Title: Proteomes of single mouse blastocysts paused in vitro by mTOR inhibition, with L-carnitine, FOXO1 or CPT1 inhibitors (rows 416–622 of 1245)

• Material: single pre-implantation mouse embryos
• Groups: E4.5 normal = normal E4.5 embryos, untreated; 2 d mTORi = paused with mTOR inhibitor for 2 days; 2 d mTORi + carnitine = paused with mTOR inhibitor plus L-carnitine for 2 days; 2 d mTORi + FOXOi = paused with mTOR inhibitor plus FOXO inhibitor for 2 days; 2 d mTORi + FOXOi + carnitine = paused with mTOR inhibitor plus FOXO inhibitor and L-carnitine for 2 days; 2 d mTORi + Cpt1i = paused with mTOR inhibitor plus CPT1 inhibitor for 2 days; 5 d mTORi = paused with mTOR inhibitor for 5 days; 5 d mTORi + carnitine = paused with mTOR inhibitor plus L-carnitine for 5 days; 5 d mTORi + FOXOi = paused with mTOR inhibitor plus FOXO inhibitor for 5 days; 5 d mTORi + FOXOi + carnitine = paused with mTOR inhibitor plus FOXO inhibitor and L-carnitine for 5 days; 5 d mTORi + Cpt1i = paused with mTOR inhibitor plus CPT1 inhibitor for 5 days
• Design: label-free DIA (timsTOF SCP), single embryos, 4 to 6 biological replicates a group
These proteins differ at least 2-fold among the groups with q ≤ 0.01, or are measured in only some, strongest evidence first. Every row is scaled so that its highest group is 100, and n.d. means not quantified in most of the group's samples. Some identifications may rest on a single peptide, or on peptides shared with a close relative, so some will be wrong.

symbol	protein name	E4.5 normal	2 d mTORi	2 d mTORi + carnitine	2 d mTORi + FOXOi	2 d mTORi + FOXOi + carnitine	2 d mTORi + Cpt1i	5 d mTORi	5 d mTORi + carnitine	5 d mTORi + FOXOi	5 d mTORi + FOXOi + carnitine	5 d mTORi + Cpt1i
Iqgap2	Ras GTPase-activating-like protein IQGAP2	24	39	36	29	14	52	52	100	n.d.	53	n.d.
Jup	Junction plakoglobin	40	57	87	41	49	54	55	100	48	56	84
Smyd3	Histone-lysine N-methyltransferase SMYD3	62	54	90	71	70	100	n.d.	38	n.d.	40	14
Neu1	Sialidase-1	72	37	72	74	84	51	57	66	60	100	35
C130073F10Rik	RIKEN cDNA C130073F10 gene	67	73	77	64	55	59	41	100	32	44	30
Rgn	Regucalcin	96	88	62	80	100	89	39	41	46	59	60
Rgl2	Ral guanine nucleotide dissociation stimulator-like 2	15	46	56	57	62	49	94	57	100	89	65
Aamdc	Mth938 domain-containing protein	31	36	100	45	62	35	52	92	39	71	57
Trip12	E3 ubiquitin-protein ligase TRIP12	70	80	100	58	70	78	63	70	52	47	67
Zyx	Zyxin	95	92	79	46	63	83	70	100	57	71	85
Etfdh	Electron transfer flavoprotein-ubiquinone oxidoreductase, mitochondrial	39	53	61	72	65	81	76	98	89	100	100
Rpl35	Large ribosomal subunit protein uL29	30	91	100	69	65	80	21	20	31	27	26
Arpc1b	Actin-related protein 2/3 complex subunit 1B	47	62	52	56	52	51	100	70	77	85	81
Adam19	Disintegrin and metalloproteinase domain-containing protein 19	91	59	40	37	n.d.	100	88	n.d.	41	45	97
Alad	Delta-aminolevulinic acid dehydratase	59	52	60	79	55	36	49	56	93	100	39
Vdac3	Non-selective voltage-gated ion channel VDAC3	40	100	98	55	44	42	85	87	58	72	45
Metap2	Methionine aminopeptidase 2	73	89	89	98	97	100	47	53	58	46	53
Tpm4	Tropomyosin alpha-4 chain	96	83	64	53	59	84	97	90	50	63	100
Mov10	Putative helicase MOV-10	36	78	69	47	43	56	100	93	54	53	77
Chdh	Choline dehydrogenase, mitochondrial	77	67	52	80	80	67	71	41	100	92	100
Gins4	DNA replication complex GINS protein SLD5	100	63	94	75	81	63	28	43	55	41	27
Msh6	DNA mismatch repair protein Msh6	82	87	100	89	96	78	65	52	78	57	45
Scp2	Sterol carrier protein 2	52	55	72	77	69	91	45	60	58	53	100
Sptbn2	Spectrin beta chain	73	71	51	66	53	56	93	46	100	78	90
Rrm1	Ribonucleoside-diphosphate reductase large subunit	69	81	100	92	92	75	46	57	42	28	35
Ugdh	UDP-glucose 6-dehydrogenase	97	76	81	89	89	100	52	81	48	77	47
Mthfd1l	Monofunctional C1-tetrahydrofolate synthase, mitochondrial	100	81	55	92	78	69	61	66	99	86	45
Pnp	Purine nucleoside phosphorylase	75	100	86	66	63	76	47	71	48	39	37
Dppa4	Developmental pluripotency-associated protein 4	79	70	96	76	100	72	29	75	41	61	n.d.
P4ha2	Prolyl 4-hydroxylase subunit alpha-2	100	86	71	64	59	51	81	59	48	42	43
H1-2	Histone H1.2	30	89	100	65	82	78	34	61	43	40	50
Ezr	Ezrin	51	61	78	44	67	63	46	100	51	64	47
Sh3bp1	SH3 domain-binding protein 1	50	82	100	78	88	72	35	90	42	73	35
Hmgcs1	Hydroxymethylglutaryl-CoA synthase, cytoplasmic	45	49	83	37	73	69	68	100	46	75	68
Impdh1	Inosine-5'-monophosphate dehydrogenase 1	100	64	64	82	62	73	46	52	46	40	48
Paics	Bifunctional phosphoribosylaminoimidazole carboxylase/phosphoribosylaminoimidazole succinocarboxamide synthetase	49	70	72	60	70	76	63	100	51	71	64
Pex5	Peroxisomal targeting signal 1 receptor	48	63	66	52	62	53	80	86	81	100	80
Pdlim1	PDZ and LIM domain protein 1	40	52	65	70	70	48	77	92	100	98	63
Csrp1	Cysteine and glycine-rich protein 1	50	49	55	40	50	59	62	100	33	54	57
Ptprk	Receptor-type tyrosine-protein phosphatase kappa	62	53	39	58	46	62	63	39	50	63	100
Ddost	Dolichyl-diphosphooligosaccharide--protein glycosyltransferase 48 kDa subunit	59	61	70	51	48	53	100	97	76	75	76
Psme2	Proteasome activator complex subunit 2	30	35	54	37	43	35	93	63	85	52	100
Eml4	Echinoderm microtubule-associated protein-like 4	34	60	42	63	44	51	87	49	77	71	100
Acta1	Actin, alpha skeletal muscle	48	100	77	67	71	70	41	35	35	39	49
Plec	Plectin	51	52	60	51	54	47	68	100	72	95	67
Tpt1	Translationally-controlled tumor protein	100	64	77	87	74	72	41	46	52	48	57
Pcdh1	Protocadherin 1	n.d.	35	n.d.	50	n.d.	59	n.d.	45	87	100	55
Celf1	CUGBP Elav-like family member 1	75	70	71	77	100	67	34	36	44	49	27
Ttf1	Transcription termination factor 1	42	61	49	45	37	52	90	68	58	67	100
Cacybp	Calcyclin-binding protein	92	78	100	96	98	83	59	56	80	58	49
Ubqln2	Ubiquilin-2	38	32	41	35	36	42	46	100	30	62	49
Cltb	Clathrin light chain B	64	62	63	49	38	57	78	100	55	47	91
Gstk1	Glutathione S-transferase kappa 1	34	73	94	86	95	94	49	100	38	37	50
Ndufa7	NADH dehydrogenase [ubiquinone] 1 alpha subcomplex subunit 7	42	59	54	77	85	78	70	60	58	69	100
Pspc1	Paraspeckle component 1	100	80	93	67	92	78	53	62	43	57	55
Fabp3	Fatty acid-binding protein, heart	40	72	54	65	58	67	99	53	61	70	100
Adh5	Alcohol dehydrogenase class-3	44	58	59	63	64	51	89	86	84	100	70
Clic1	Chloride intracellular channel protein 1	39	62	63	64	40	72	95	75	89	80	100
Abat	4-aminobutyrate aminotransferase, mitochondrial	33	58	94	77	100	47	56	52	60	87	83
Gpd2	Glycerol-3-phosphate dehydrogenase, mitochondrial	92	75	95	100	97	72	64	89	66	72	46
Hk2	Hexokinase-2	48	86	76	100	90	60	69	72	67	94	56
Csde1	Cold shock domain-containing protein E1	100	60	59	61	51	49	60	57	62	58	51
Dstn	Destrin	100	90	73	70	79	71	61	57	47	52	53
Myef2	Myelin expression factor 2	87	96	90	89	100	88	58	50	50	60	50
Flot1	Flotillin-1	46	70	43	51	43	67	100	55	51	34	69
Cldn3	Claudin-3	42	58	29	29	n.d.	46	58	45	66	44	100
Gca	Grancalcin	31	40	44	40	54	40	53	100	32	64	20
Utrn	Utrophin	35	50	43	40	36	54	87	50	77	72	100
Ptprf	Receptor-type tyrosine-protein phosphatase F	48	41	37	40	27	43	64	59	58	50	100
Cmas	N-acylneuraminate cytidylyltransferase	28	41	38	30	37	40	32	69	41	55	100
Rhox6	Homeobox protein PSX	n.d.	n.d.	38	36	34	32	27	41	100	37	25
Parp4	Protein mono-ADP-ribosyltransferase PARP4	46	60	42	55	49	58	100	64	76	62	77
Xylb	Xylulose kinase	35	54	38	59	57	59	100	48	80	57	74
Abhd5	1-acylglycerol-3-phosphate O-acyltransferase ABHD5	97	83	69	100	75	88	51	38	44	47	62
Nid2	Nidogen-2	37	57	63	38	47	50	77	100	62	59	65
Palm	Paralemmin-1	43	49	49	47	33	35	82	67	96	74	100
Tysnd1	Peroxisomal leader peptide-processing protease	n.d.	28	42	24	23	71	n.d.	n.d.	n.d.	n.d.	100
Flot2	Flotillin-2	54	65	43	55	48	73	100	75	58	53	97
Fkbp9	Peptidyl-prolyl cis-trans isomerase FKBP9	83	61	93	50	57	62	49	100	37	61	63
Tars1	Threonine--tRNA ligase 1, cytoplasmic	100	83	71	87	57	61	54	57	70	60	44
Blnk	B-cell linker protein	100	74	42	33	18	43	30	n.d.	26	13	30
Dtymk	Thymidylate kinase	81	67	85	76	100	76	52	73	64	84	50
Idh2	Isocitrate dehydrogenase [NADP], mitochondrial	41	73	76	100	84	62	57	68	95	72	62
Ralb	Ras-related protein Ral-B	59	60	57	48	57	71	86	99	100	75	60
Plp2	Proteolipid protein 2	42	60	41	52	48	69	87	59	83	61	100
4931406C07Rik	RIKEN cDNA 4931406C07 gene	36	39	38	48	44	57	70	68	74	100	91
Ptk6	Protein-tyrosine kinase 6	77	54	39	35	26	48	82	65	45	46	100
Me2	NAD-dependent malic enzyme, mitochondrial	91	57	76	78	84	73	46	100	48	68	44
Dus3l	tRNA-dihydrouridine(47) synthase [NAD(P)(+)]	85	81	76	100	84	82	62	35	68	59	67
Polr2e	DNA-directed RNA polymerases I, II, and III subunit RPABC1	100	79	84	72	74	72	56	52	51	45	44
Lsp1	Lymphocyte specific 1	60	47	51	63	69	60	76	77	93	100	76
Man2b2	Epididymis-specific alpha-mannosidase	36	29	43	29	31	42	46	100	45	32	47
Fbxl19	F-box/LRR-repeat protein 19	51	54	34	70	83	61	70	36	100	70	64
Ubp1	Upstream-binding protein 1	100	84	84	82	77	92	29	46	53	49	57
Rint1	RAD50-interacting protein 1	26	18	32	24	24	33	100	n.d.	74	53	n.d.
Enah	Protein enabled homolog	59	58	64	76	93	48	68	60	77	100	53
Tomm70	Mitochondrial import receptor subunit TOM70	57	75	66	100	81	69	45	47	70	61	55
Pdk1	[Pyruvate dehydrogenase (acetyl-transferring)] kinase isozyme 1, mitochondrial	34	26	57	26	100	35	58	73	31	68	42
Edc4	Enhancer of mRNA-decapping protein 4	100	80	89	89	95	94	52	47	62	54	62
Gphn	Gephyrin	48	60	50	50	48	60	76	69	85	86	100
Gtf2f1	General transcription factor IIF subunit 1	79	83	87	100	98	75	61	49	76	74	53
Pex6	Peroxisomal ATPase PEX6	37	42	42	44	44	45	50	41	67	50	100
Gna11	Guanine nucleotide-binding protein subunit alpha-11	77	85	63	57	46	76	88	81	76	63	100
Slc27a3	Long-chain fatty acid transport protein 3	42	38	35	43	35	58	88	49	100	68	91
Fhod1	FH1/FH2 domain-containing protein 1	53	85	46	51	45	68	78	43	64	58	100
Lxn	Latexin	30	64	58	46	59	72	60	100	37	57	76
Aldh9a1	4-trimethylaminobutyraldehyde dehydrogenase	91	75	95	96	95	100	46	83	63	89	74
Pianp	PILR alpha-associated neural protein	n.d.	n.d.	23	n.d.	47	n.d.	n.d.	n.d.	98	100	n.d.
Sf3b5	Splicing factor 3B subunit 5	93	90	100	90	97	71	49	46	46	47	33
Prkaa1	5'-AMP-activated protein kinase catalytic subunit alpha-1	48	67	68	82	78	65	74	76	99	100	74
Fth1	Ferritin heavy chain	34	36	58	31	40	58	57	70	38	47	100
Scaf1	Splicing factor, arginine/serine-rich 19	74	100	51	48	26	44	64	n.d.	58	35	36
Znf326	DBIRD complex subunit ZNF326	87	65	78	46	55	83	78	100	44	53	84
Rcc2	Protein RCC2	100	90	87	80	71	74	58	57	68	54	42
Mta3	Metastasis-associated protein MTA3	86	100	94	82	72	80	57	49	54	47	51
Dph5	Diphthine methyl ester synthase	62	81	100	85	76	66	40	42	46	39	36
Erbin	Erbin	79	53	67	38	52	60	81	61	51	56	100
Nol6	Nucleolar protein 6	80	76	96	100	57	77	54	31	43	48	n.d.
Rpl39	Large ribosomal subunit protein eL39	31	87	92	97	92	100	35	61	53	39	48
Uck2	Uridine-cytidine kinase 2	100	53	63	68	65	48	49	64	62	65	42
Rhpn2	Rhophilin-2	33	42	68	63	62	44	42	100	92	90	60
Hs1bp3	HCLS1-binding protein 3	48	65	73	73	90	71	67	91	89	100	79
Rpl27a	Large ribosomal subunit protein uL15	35	89	100	78	88	98	34	40	44	38	47
Aprt	Adenine phosphoribosyltransferase	49	63	75	84	85	79	61	86	100	93	66
Thoc7	THO complex subunit 7 homolog	87	89	80	100	74	96	59	50	56	48	44
Sfxn1	Sideroflexin-1	43	43	54	45	52	55	78	100	69	73	71
Kifc1	Kinesin-like protein KIFC1	99	79	100	76	74	68	68	85	56	61	44
Lama1	Laminin subunit alpha-1	50	67	59	43	48	55	100	74	77	72	93
Mecr	Enoyl-[acyl-carrier-protein] reductase, mitochondrial	100	71	66	80	79	73	47	58	59	82	59
Rfc2	Replication factor C subunit 2	86	81	100	95	94	91	50	62	54	51	57
Agfg2	Arf-GAP domain and FG repeat-containing protein 2	44	65	64	68	68	53	75	89	100	91	73
Pccb	Propionyl-CoA carboxylase beta chain, mitochondrial	50	69	60	74	79	59	77	76	81	100	73
Pros1	Vitamin K-dependent protein S	n.d.	12	n.d.	17	24	n.d.	n.d.	n.d.	100	25	29
Myo1c	Unconventional myosin-Ic	55	59	46	49	40	56	100	86	62	56	72
Sh3glb2	Endophilin-B2	48	55	46	43	38	54	72	61	74	55	100
Glipr2	Golgi-associated plant pathogenesis-related protein 1	100	65	57	44	47	93	80	48	49	35	64
Rpl37a	Large ribosomal subunit protein eL43	40	60	82	49	71	42	86	92	100	84	92
Rab9a	Ras-related protein Rab-9A	58	58	45	55	52	75	100	58	69	61	97
Fahd2a	Oxaloacetate tautomerase Fahd2a, mitochondrial	83	71	65	85	100	82	44	58	63	84	69
Iba57	Iron-sulfur cluster assembly factor IBA57, mitochondrial	38	45	33	51	51	43	100	49	97	66	93
Hip1r	Huntingtin-interacting protein 1-related protein	41	35	45	56	65	55	49	74	91	100	43
Efnb2	Ephrin-B2	100	66	37	42	30	59	56	40	36	28	82
Rab3il1	Guanine nucleotide exchange factor for Rab-3A	59	78	38	63	48	69	100	51	52	44	81
Dennd1a	DENN domain-containing protein 1A	46	45	47	26	27	52	82	60	58	49	100
Hsp90aa1	Heat shock protein HSP 90-alpha	84	80	100	86	92	82	47	72	74	68	50
Chmp1a	Charged multivesicular body protein 1a	30	61	86	80	100	83	50	75	70	82	66
Ahnak2	AHNAK nucleoprotein 2	n.d.	32	n.d.	25	39	n.d.	n.d.	n.d.	100	66	75
Atp6v0a4	V-type proton ATPase 116 kDa subunit a 4	51	72	52	33	40	45	100	81	39	49	92
Pgs1	CDP-diacylglycerol--glycerol-3-phosphate 3-phosphatidyltransferase, mitochondrial	100	74	66	79	93	79	41	60	47	70	45
Ube2z	Ubiquitin-conjugating enzyme E2 Z	91	80	64	93	69	100	39	60	57	n.d.	61
Irf2bpl	Probable E3 ubiquitin-protein ligase IRF2BPL	79	72	66	100	85	68	47	44	70	52	51
Coro7	Coronin-7	60	84	67	94	81	78	77	46	90	82	100
Rps18	Small ribosomal subunit protein uS13	46	94	96	100	91	88	57	69	79	65	81
Zc3hav1	Zinc finger CCCH-type antiviral protein 1	100	46	42	55	57	61	55	36	91	41	54
Myd88	Myeloid differentiation primary response protein MyD88	77	72	50	53	34	74	85	60	100	49	96
Pc	Pyruvate carboxylase, mitochondrial	96	82	98	76	100	82	73	97	61	85	48
Serpinb6c	Serine (or cysteine) peptidase inhibitor, clade B, member 6c	69	77	47	41	48	100	84	74	49	49	78
Itgav	Integrin alpha-V	32	25	36	52	55	100	26	36	69	34	43
Tmem201	Transmembrane protein 201	52	66	53	42	51	50	90	84	65	76	100
Itga3	Integrin alpha-3	38	28	46	32	33	35	63	100	44	43	45
Mrps11	Small ribosomal subunit protein uS11m	64	63	65	100	90	66	46	39	60	55	59
Ciao2b	Cytosolic iron-sulfur assembly component 2B	100	73	75	91	84	99	65	61	58	60	35
Fam241b	Protein FAM241B	85	41	67	38	77	44	66	100	53	81	35
Hat1	Histone acetyltransferase type B catalytic subunit	79	58	86	92	100	71	54	60	64	66	40
Map7d1	MAP7 domain-containing protein 1	46	39	51	37	40	76	61	100	63	56	75
Ncstn	Nicastrin	53	52	38	41	34	49	100	67	70	46	78
Cox6a1	Cytochrome c oxidase subunit 6A1, mitochondrial	29	46	41	50	54	53	60	52	47	60	100
H4c1	Histone H4	25	90	100	57	59	60	48	59	50	52	49
Gsk3b	Glycogen synthase kinase-3 beta	73	90	83	100	84	94	39	72	62	54	55
Dusp3	Dual specificity protein phosphatase 3	50	45	45	58	50	55	78	70	100	77	86
Acads	Short-chain specific acyl-CoA dehydrogenase, mitochondrial	65	92	88	96	100	80	50	47	73	65	52
Timm21	Mitochondrial import inner membrane translocase subunit Tim21	40	39	51	88	71	39	46	44	100	73	77
Lrpap1	Alpha-2-macroglobulin receptor-associated protein	53	65	56	50	46	53	76	100	38	51	39
Cryl1	Lambda-crystallin homolog	100	94	77	79	98	92	47	58	48	75	77
Lamb1	Laminin subunit beta-1	69	71	62	50	54	68	100	74	72	75	92
Slc12a2	Solute carrier family 12 member 2	48	43	26	33	21	28	48	100	30	n.d.	26
Fam151a	Protein FAM151A	44	59	38	85	83	100	63	44	85	92	97
Slc22a5	Organic cation/carnitine transporter 2	32	40	33	36	37	44	59	39	36	41	100
Ggct	Gamma-glutamylcyclotransferase	100	92	85	89	99	100	45	56	52	75	70
Map1lc3b	Microtubule-associated protein 1 light chain 3 beta	88	81	80	56	42	61	77	52	37	35	100
Lrrc40	Leucine-rich repeat-containing protein 40	85	75	90	89	100	83	50	74	60	73	58
Aldh7a1	Alpha-aminoadipic semialdehyde dehydrogenase	73	74	69	73	100	75	45	63	48	74	51
Prkag2	5'-AMP-activated protein kinase subunit gamma-2	35	31	47	47	42	32	55	73	69	100	71
Dars2	Aspartate--tRNA ligase, mitochondrial	100	63	61	84	89	83	30	43	76	66	61
Nudt4	Diphosphoinositol polyphosphate phosphohydrolase 2	80	98	100	46	80	65	38	70	41	75	72
Ppfibp2	Liprin-beta-2	72	78	90	48	54	78	57	100	49	54	73
Galnt14	Polypeptide N-acetylgalactosaminyltransferase 14	58	52	68	100	89	n.d.	39	n.d.	n.d.	52	57
Col4a1	Collagen alpha-1(IV) chain	73	32	49	34	24	49	90	99	88	100	43
Eps8l2	Epidermal growth factor receptor kinase substrate 8-like protein 2	30	39	38	29	43	64	80	100	66	50	76
Ada	Adenosine deaminase	85	62	54	70	49	73	79	37	100	54	78
Slc9a1	Sodium/hydrogen exchanger 1	43	63	43	56	45	59	91	44	88	65	100
Fkbp6	Inactive peptidyl-prolyl cis-trans isomerase FKBP6	29	25	61	47	86	n.d.	n.d.	56	100	59	n.d.
Ddah2	Putative hydrolase DDAH2	39	57	69	44	45	76	61	66	66	51	100
Bsg	Basigin	59	66	49	44	42	78	88	70	51	43	100
Ercc3	General transcription and DNA repair factor IIH helicase/translocase subunit XPB	76	84	93	90	100	82	54	51	46	57	65
Dnah17	Dynein axonemal heavy chain 17	58	n.d.	88	100	n.d.	82	39	33	54	40	57
Ankzf1	tRNA endonuclease ANKZF1	35	51	47	41	25	45	64	100	42	43	50
Rexo2	Oligoribonuclease, mitochondrial	97	54	80	80	100	86	50	58	56	74	41
Vps11	Vacuolar protein sorting-associated protein 11 homolog	46	54	54	59	56	56	78	100	67	71	77
Gldc	Glycine dehydrogenase (decarboxylating), mitochondrial	89	50	83	79	100	61	54	78	50	31	n.d.
Lztfl1	Leucine zipper transcription factor-like protein 1	51	46	83	36	53	67	84	74	67	74	100
Nif3l1	NIF3-like protein 1	79	77	91	100	93	81	74	48	53	39	40
Lmna	Prelamin-A/C	52	61	47	51	46	63	92	62	70	65	100
Rfk	Riboflavin kinase	72	78	100	78	90	56	44	72	42	56	41
Dis3l2	DIS3-like exonuclease 2	61	60	48	62	60	72	71	73	92	84	100
Mef2d	Myocyte-specific enhancer factor 2D	55	50	71	60	32	56	100	78	73	55	90
Pacsin3	Protein kinase C and casein kinase II substrate protein 3	33	55	52	59	71	62	83	96	95	100	90